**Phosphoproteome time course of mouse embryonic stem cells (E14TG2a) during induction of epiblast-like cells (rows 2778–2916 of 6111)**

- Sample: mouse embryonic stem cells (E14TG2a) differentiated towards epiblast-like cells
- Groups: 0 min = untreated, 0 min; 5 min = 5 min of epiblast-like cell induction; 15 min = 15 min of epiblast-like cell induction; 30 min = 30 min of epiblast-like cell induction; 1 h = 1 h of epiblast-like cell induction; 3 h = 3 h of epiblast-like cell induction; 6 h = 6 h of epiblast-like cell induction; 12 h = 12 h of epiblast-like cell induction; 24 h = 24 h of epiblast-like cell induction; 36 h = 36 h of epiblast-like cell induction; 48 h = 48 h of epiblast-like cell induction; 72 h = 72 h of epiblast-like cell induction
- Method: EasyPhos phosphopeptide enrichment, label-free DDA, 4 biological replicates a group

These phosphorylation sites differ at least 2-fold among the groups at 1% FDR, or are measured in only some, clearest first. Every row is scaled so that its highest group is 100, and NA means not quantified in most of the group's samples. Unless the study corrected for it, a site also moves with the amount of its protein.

Gene	Residue	Accession	Protein name	0 min	5 min	15 min	30 min	1 h	3 h	6 h	12 h	24 h	36 h	48 h	72 h
Prc1	S551 and/or S568	Q99K43	Protein regulator of cytokinesis 1	55	51	31	39	43	45	87	88	98	100	83	71
Ptbp1	S437	P17225	Polypyrimidine tract-binding protein 1	34	25	20	NA	NA	NA	NA	NA	12	NA	97	100
Pik3r4	S905	Q8VD65	Phosphoinositide 3-kinase regulatory subunit 4	48	23	31	37	36	55	57	66	59	100	50	26
Smg9	S2	Q9DB90	Nonsense-mediated mRNA decay factor SMG9	100	64	33	38	25	25	24	23	30	32	30	13
Mki67	T2045	E9PVX6	Proliferation marker protein Ki-67	42	41	51	20	54	67	100	55	85	82	52	88
Atf4	S247	Q06507	Cyclic AMP-dependent transcription factor ATF-4	68	38	46	18	NA	NA	NA	NA	25	NA	100	87
Snx16	S29	Q8C080	Sorting nexin-16	100	20	23	9	9	28	85	95	84	93	52	NA
Dnajc2	S47	P54103	DnaJ homolog subfamily C member 2	29	61	56	89	85	72	62	62	54	100	84	57
Gga3	S538	Q8BMI3	ADP-ribosylation factor-binding protein GGA3	17	100	86	47	49	22	NA	NA	NA	NA	21	NA
Tle4	S212	Q62441	Transducin-like enhancer protein 4	21	48	32	49	33	44	44	49	81	100	76	41
Axin1	S492	O35625	Axin-1	18	27	27	23	41	94	100	94	64	91	82	26
Ank3	S1470	G5E8K5	Ankyrin-3	18	100	53	35	34	19	NA	NA	NA	NA	NA	NA
Map1s	S520	Q8C052	Microtubule-associated protein 1S	25	24	23	23	35	44	56	52	59	100	48	27
Gtse1	S460	Q8R080	G2 and S phase-expressed protein 1	58	62	43	18	62	49	100	82	85	78	50	23
Znf687	S1184 and/or S1191	Q9D2D7	Zinc finger protein 687	16	25	31	24	NA	NA	23	NA	NA	NA	43	100
Nexn	S296	Q7TPW1	Nexilin	NA	NA	NA	NA	NA	NA	NA	NA	NA	NA	16	100
Rps6	S244	P62754	Small ribosomal subunit protein eS6	NA	9	14	20	70	79	81	100	32	72	69	NA
Baz2a	T1348	Q91YE5	Bromodomain adjacent to zinc finger domain protein 2A	24	73	100	35	23	23	28	17	21	33	26	20
Ppfia1	S782	B2RXW8	Ppfia1 protein	28	58	95	100	70	49	20	15	NA	35	NA	22
Znf622	S145	Q91VY9	Cytoplasmic 60S subunit biogenesis factor ZNF622	3	52	41	NA	56	54	NA	99	84	NA	100	NA
Uri1	S369	Q3TLD5	Unconventional prefoldin RPB5 interactor	NA	18	NA	12	NA	42	35	36	47	66	42	100
Mastl	S416	Q8C0P0	Serine/threonine-protein kinase greatwall	36	34	24	16	20	41	NA	64	33	54	38	100
Skp2	S64	Q9Z0Z3	S-phase kinase-associated protein 2	42	35	27	42	35	22	50	93	87	100	40	35
Klf4	S264	Q60793	Krueppel-like factor 4	73	63	73	29	55	57	73	19	NA	NA	NA	100
Utp14a	S738	Q640M1	U3 small nucleolar RNA-associated protein 14 homolog A	70	70	68	28	20	35	32	19	29	62	43	100
Clasp1	S559	Q80TV8	CLIP-associating protein 1	14	13	14	13	44	55	93	84	46	47	100	99
Dsg2	S814 and/or S819	O55111	Desmoglein-2	60	53	77	69	80	86	100	99	54	36	28	79
Tbc1d10b	S664	Q8BHL3	TBC1 domain family member 10B	100	92	78	84	80	89	89	94	78	55	46	38
Tbc1d5	S568	Q80XQ2	TBC1 domain family member 5	100	89	50	58	44	32	23	26	21	37	56	82
Ubap2l	S432	Q80X50	Ubiquitin-associated protein 2-like	23	40	45	31	50	54	100	55	92	100	41	50
Arid3a	S89	Q62431	AT-rich interactive domain-containing protein 3A	100	90	100	99	92	89	81	80	52	30	22	46
Znf687	S275	Q9D2D7	Zinc finger protein 687	36	22	28	NA	17	42	27	39	20	14	43	100
Atf2	S248	P16951	Cyclic AMP-dependent transcription factor ATF-2	74	100	90	80	38	28	34	21	24	34	37	40
Tp53bp2	S328	Q8CG79	Apoptosis-stimulating of p53 protein 2	45	73	79	100	68	26	NA	NA	47	57	46	41
Mrtfa	S351	Q8K4J6	Myocardin-related transcription factor A	NA	100	98	62	54	26	NA	26	52	73	49	63
Ube3a	S8	O08759	Ubiquitin-protein ligase E3A	41	44	44	46	49	48	50	51	67	86	100	95
Prkar1a	S83	Q9DBC7	cAMP-dependent protein kinase type I-alpha regulatory subunit	26	41	59	58	100	26	35	29	30	75	63	77
Pip5k1a	S453	P70182	Phosphatidylinositol 4-phosphate 5-kinase type-1 alpha	65	82	62	100	85	58	28	NA	34	30	44	58
Cnnm4	S679	Q69ZF7	Metal transporter CNNM4	40	74	81	100	83	58	30	35	25	24	39	80
Lrba	S982	Q9ESE1	Lipopolysaccharide-responsive and beige-like anchor protein	32	55	100	76	66	51	50	44	64	21	18	24
Wee1	T187 and/or T190	P47810	Wee1-like protein kinase	76	100	71	39	54	51	66	45	52	50	26	21
Znf423	S1168	Q80TS5	Zinc finger protein 423	NA	NA	NA	12	NA	NA	NA	80	NA	100	78	74
Atf2	S44	P16951	Cyclic AMP-dependent transcription factor ATF-2	17	100	73	33	NA	NA	NA	NA	NA	NA	NA	NA
Nedd4l	S508	Q8CFI0	E3 ubiquitin-protein ligase NEDD4-like	25	40	36	27	37	36	84	84	100	50	36	15
Gjb3	T268	P28231	Gap junction beta-3 protein	94	76	69	93	100	53	33	30	NA	NA	NA	NA
Znf296	S211	E9Q6W4	Zinc finger protein 296	35	41	50	38	39	54	72	72	100	67	45	24
Sema4b	S779	Q62179	Semaphorin-4B	92	100	92	NA	60	38	NA	NA	48	22	15	NA
Dusp1	S364	P28563	Dual specificity protein phosphatase 1	NA	NA	18	NA	100	41	NA	NA	NA	NA	NA	NA
Srrm2	T1425	Q8BTI8	Serine/arginine repetitive matrix protein 2	27	NA	NA	NA	13	56	31	56	93	100	94	72
Akap10	S257	O88845	A-kinase anchor protein 10, mitochondrial	NA	100	59	35	20	22	NA	NA	NA	57	38	37
Mki67	S588	E9PVX6	Proliferation marker protein Ki-67	NA	31	36	16	35	48	80	NA	59	88	50	100
Kpna3	S56	O35344	Importin subunit alpha-4	38	26	34	58	60	35	33	47	81	100	80	66
Zbtb22	S602	Q9Z0G7	Zinc finger and BTB domain-containing protein 22	NA	72	49	NA	97	88	72	59	100	73	74	14
Exosc10	S593	P56960	Exosome complex component 10	59	42	47	29	44	52	81	51	95	100	81	78
Cnnm4	S661	Q69ZF7	Metal transporter CNNM4	38	66	60	67	46	37	24	NA	28	NA	55	100
Qtrt1	S6	Q9JMA2	Queuine tRNA-ribosyltransferase catalytic subunit 1	54	66	75	97	100	80	81	57	60	59	47	27
Klf2	S247	Q60843	Krueppel-like factor 2	100	95	81	82	93	24	29	20	16	NA	NA	NA
Helq	T30	Q2VPA6	Helicase POLQ-like	35	35	31	20	25	58	34	41	48	59	52	100
Washc2	S1305	Q6PGL7	WASH complex subunit 2	NA	79	100	67	29	21	NA	NA	NA	NA	NA	NA
Arfgef2	T224	A2A5R2	Brefeldin A-inhibited guanine nucleotide-exchange protein 2	NA	64	NA	80	100	56	44	51	NA	NA	23	20
Cep170b	S490	Q80U49	Centrosomal protein of 170 kDa protein B	35	60	28	30	32	35	21	32	52	70	64	100
Q3TEI4	S579	Q3TEI4	Uncharacterized protein C15orf39 homolog	NA	29	NA	29	27	24	41	37	62	71	66	100
FAM120A	S382	Q6A0A9	Constitutive coactivator of PPAR-gamma-like protein 1	100	99	68	86	98	79	59	49	75	60	52	23
Prkar2b	S83 and/or S85	P31324	cAMP-dependent protein kinase type II-beta regulatory subunit	NA	NA	NA	NA	NA	NA	NA	20	NA	14	NA	100
Eif3g	T41	Q9Z1D1	Eukaryotic translation initiation factor 3 subunit G	38	36	25	37	39	25	34	37	35	45	57	100
Bnc2	S431	Q8BMQ3	Zinc finger protein basonuclin-2	21	19	27	NA	NA	NA	NA	NA	74	100	44	NA
Smg7	S848	Q5RJH6	Nonsense-mediated mRNA decay factor SMG7	49	64	89	100	99	64	NA	57	52	44	25	NA
Brd9	S587	Q3UQU0	Bromodomain-containing protein 9	36	75	68	99	100	93	84	32	42	54	14	37
Tns1	S572	E9Q0S6	Tensin-1	26	94	100	50	28	NA	NA	NA	NA	NA	NA	NA
Ufl1	S789	Q8CCJ3	E3 UFM1-protein ligase 1	47	100	85	75	87	71	73	55	30	40	22	34
Prrc2b	S562	Q7TPM1	Protein PRRC2B	58	51	80	64	100	64	63	63	33	34	28	36
Cdk13	S867	Q69ZA1	Cyclin-dependent kinase 13	100	87	89	69	97	83	61	45	34	31	42	59
Slc4a7	S960	Q8BTY2	Anion exchange protein	34	45	31	30	35	28	26	27	45	32	74	100
Rnmt	S59	Q9D0L8	mRNA cap guanine-N(7) methyltransferase	41	32	21	17	34	25	NA	39	68	100	71	62
Lmo7	S1602	E9PYF4	LIM domain only 7	42	78	48	15	100	53	65	76	64	35	28	17
Q8CDN1	S899	Q8CDN1	Uncharacterized protein C3orf20 homolog	100	99	92	92	95	96	92	78	65	45	41	38
Tns3	S1110	Q5SSZ5	Tensin-3	NA	29	15	19	NA	NA	NA	75	100	71	28	NA
Zdhhc5	S406	Q8VDZ4	Palmitoyltransferase ZDHHC5	16	35	NA	66	75	73	60	NA	NA	100	62	33
Tfeb	S462	Q9R210	Transcription factor EB	NA	76	NA	100	66	39	37	47	NA	15	NA	NA
Mllt6	S370	B1AR09	Myeloid/lymphoid or mixed-lineage leukemia; translocated to, 6	82	79	100	90	66	60	70	87	59	39	47	23
Tpx2	S645	A2APB8	Targeting protein for Xklp2	22	36	67	19	23	59	93	58	100	45	36	25
Spen	T2458	Q62504	Msx2-interacting protein	NA	NA	NA	62	100	51	60	NA	31	43	NA	18
Ess2	T440	O70279	Splicing factor ESS-2 homolog	26	17	14	15	19	100	48	38	27	32	26	46
Mark3	S378	Q03141	MAP/microtubule affinity-regulating kinase 3	20	17	NA	24	42	NA	48	59	74	100	80	31
Stox2	S730	Q499E5	Storkhead-box protein 2	54	91	100	61	58	NA	NA	NA	NA	18	NA	NA
Arih2	S352	Q9Z1K6	E3 ubiquitin-protein ligase ARIH2	83	99	74	100	77	62	62	56	39	28	28	NA
Dync1h1	S4366	Q9JHU4	Cytoplasmic dynein 1 heavy chain 1	46	100	73	64	69	49	30	32	48	45	49	18
Kdm6b	T639	Q5NCY0	Lysine-specific demethylase 6B	37	100	NA	92	47	20	NA	NA	NA	NA	NA	27
Phc1	S901	Q64028	Polyhomeotic-like protein 1	17	100	55	29	23	17	17	29	46	75	40	44
Hnrnpab	S247	Q99020	Heterogeneous nuclear ribonucleoprotein A/B	33	40	45	22	22	34	40	36	42	64	100	65
Proser1	S500	Q5PRE5	Proline and serine-rich protein 1	14	NA	NA	13	NA	66	82	81	86	99	75	100
Rai14	S318	Q9EP71	Ankycorbin	22	87	75	100	66	41	39	39	47	78	57	70
Arhgap10	S710 and/or S715	Q6Y5D8	Rho GTPase-activating protein 10	NA	77	100	NA	NA	NA	13	NA	NA	12	NA	38
Frmd4a	S785	Q8BIE6	FERM domain-containing protein 4A	100	65	56	44	34	29	52	53	24	15	NA	16
Slc39a10	S572 and/or S575	Q6P5F6	Zinc transporter ZIP10	38	33	34	36	40	42	47	73	70	74	100	100
Als2	S477	Q920R0	Alsin	100	83	88	74	70	43	35	34	36	36	26	24
Riok2	S484	Q9CQS5	Serine/threonine-protein kinase RIO2	14	30	30	46	45	38	58	66	52	76	100	72
Kdm5c	S317	P41230	Lysine-specific demethylase 5C	76	100	65	54	22	26	19	22	25	39	34	33
Gipc1	T242	Q9Z0G0	PDZ domain-containing protein GIPC1	100	71	96	17	18	NA	NA	19	NA	NA	20	22
Psrc1	S65	Q9D0P7	Proline/serine-rich coiled-coil protein 1	16	34	31	45	61	44	46	35	91	100	56	44
Zmym2	S837	Q9CU65	Zinc finger MYM-type protein 2	34	83	96	100	65	63	40	48	53	74	82	82
Rsl1d1	T399	Q8BVY0	Ribosomal L1 domain-containing protein 1	47	56	76	25	51	65	89	57	80	100	84	90
Rif1	S401	Q6PR54	Telomere-associated protein RIF1	43	47	54	13	31	45	65	57	93	100	52	44
Hsph1	T816	Q61699	Heat shock protein 105 kDa	38	41	53	31	42	46	56	45	87	100	86	59
Dusp9	S287	Q7TNL7	Dual specificity protein phosphatase	NA	21	41	82	100	44	NA	NA	NA	20	35	41
Pkp2	S82	Q9CQ73	Plakophilin-2	35	32	28	NA	26	24	36	56	84	100	84	NA
Top2a	S1370 and/or S1373	Q01320	DNA topoisomerase 2-alpha	58	90	56	64	23	29	33	33	28	100	87	55
Nwd2	T154	Q6P5U7	NACHT and WD repeat domain-containing protein 2	13	NA	42	NA	95	NA	33	NA	63	100	67	NA
Tmem88	S145	Q9D0N8	Transmembrane protein 88	NA	NA	NA	24	NA	NA	15	NA	87	100	61	85
Tnip1	S448	Q9WUU8	TNFAIP3-interacting protein 1	39	66	76	89	100	60	46	37	37	47	26	NA
Epb4.1l1	S782	A2AUK5	Band 4.1-like protein 1	100	86	72	84	63	73	54	46	38	25	NA	NA
Add3	S681	Q9QYB5	Gamma-adducin	100	77	58	43	31	53	46	48	34	22	20	17
Cdca2	S286	Q14B71	Cell division cycle-associated protein 2	35	33	39	33	19	40	61	73	90	100	61	30
Lrrc47	S430	Q505F5	Leucine-rich repeat-containing protein 47	19	23	30	26	22	52	44	75	100	84	39	47
Orc1	S377	Q9Z1N2	Origin recognition complex subunit 1	100	65	62	19	34	34	61	43	77	86	74	63
Arid1a	S703	A2BH40	AT-rich interactive domain-containing protein 1A	41	46	63	56	49	69	63	66	82	100	95	99
Kif14	S283	L0N7N1	Kinesin-like protein KIF14	46	100	74	40	34	26	48	25	37	39	45	26
Daxx	S701	O35613	Death domain-associated protein 6	100	83	81	63	24	18	24	23	23	22	50	31
Uba2	S207	Q9Z1F9	SUMO-activating enzyme subunit 2	63	62	55	100	82	75	63	46	39	35	39	32
Ep300	S2312	B2RWS6	Histone acetyltransferase p300	61	17	23	NA	17	100	72	64	20	NA	11	57
Map1b	S1775	P14873	Microtubule-associated protein 1B	29	47	50	76	71	66	53	48	54	79	100	98
Kank2	S19	Q8BX02	KN motif and ankyrin repeat domain-containing protein 2	88	100	85	21	35	32	69	65	71	35	28	26
Kansl3	S632	A2RSY1	KAT8 regulatory NSL complex subunit 3	82	39	27	11	9	27	42	27	29	NA	100	NA
Ttk	S36	P35761	Dual specificity protein kinase TTK	43	55	44	25	37	49	63	57	67	100	73	61
Tet2	S854	Q4JK59	Methylcytosine dioxygenase TET2	72	58	49	46	68	98	100	81	62	24	NA	NA
Tfeb	S80	Q9R210	Transcription factor EB	NA	20	NA	46	100	78	88	31	63	38	10	NA
Tbc1d10b	T138	Q8BHL3	TBC1 domain family member 10B	NA	53	NA	NA	NA	31	85	100	NA	53	23	17
Caprin2	S638	Q05A80	Caprin-2	17	22	30	60	100	72	52	54	39	14	NA	NA
Top2a	T1245	Q01320	DNA topoisomerase 2-alpha	64	76	80	32	33	53	75	41	63	69	79	100
Epb41l4a	S402	P52963	Band 4.1-like protein 4A	31	38	41	34	32	48	47	100	67	39	25	11
Wtap	S256	Q9ER69	Pre-mRNA-splicing regulator WTAP	66	80	76	100	89	77	78	42	NA	NA	16	17
Rab14	S204	Q91V41	Ras-related protein Rab-14	NA	100	86	45	25	NA	NA	NA	NA	NA	NA	32
Ankrd50	S1146	F7BE84	Ankyrin repeat domain 50	NA	29	26	21	NA	NA	NA	32	42	56	67	100
Prc1	S4	Q99K43	Protein regulator of cytokinesis 1	39	40	28	59	45	50	88	90	90	100	70	55
Palm3	S476	A2TJV2	Paralemmin-3	52	47	37	42	47	32	27	49	92	99	100	81
Wwc1	T921	Q5SXA9	Protein KIBRA	53	66	64	50	42	52	42	32	44	71	85	100
Erbin	S840	Q80TH2	Erbin	NA	NA	NA	23	39	NA	100	NA	36	19	NA	23
R3hcc1	S196	Q8BSI6	R3H and coiled-coil domain-containing protein 1	NA	72	98	100	54	37	44	NA	32	28	30	31
Mki67	S373	E9PVX6	Proliferation marker protein Ki-67	27	26	37	27	33	51	58	31	48	51	55	100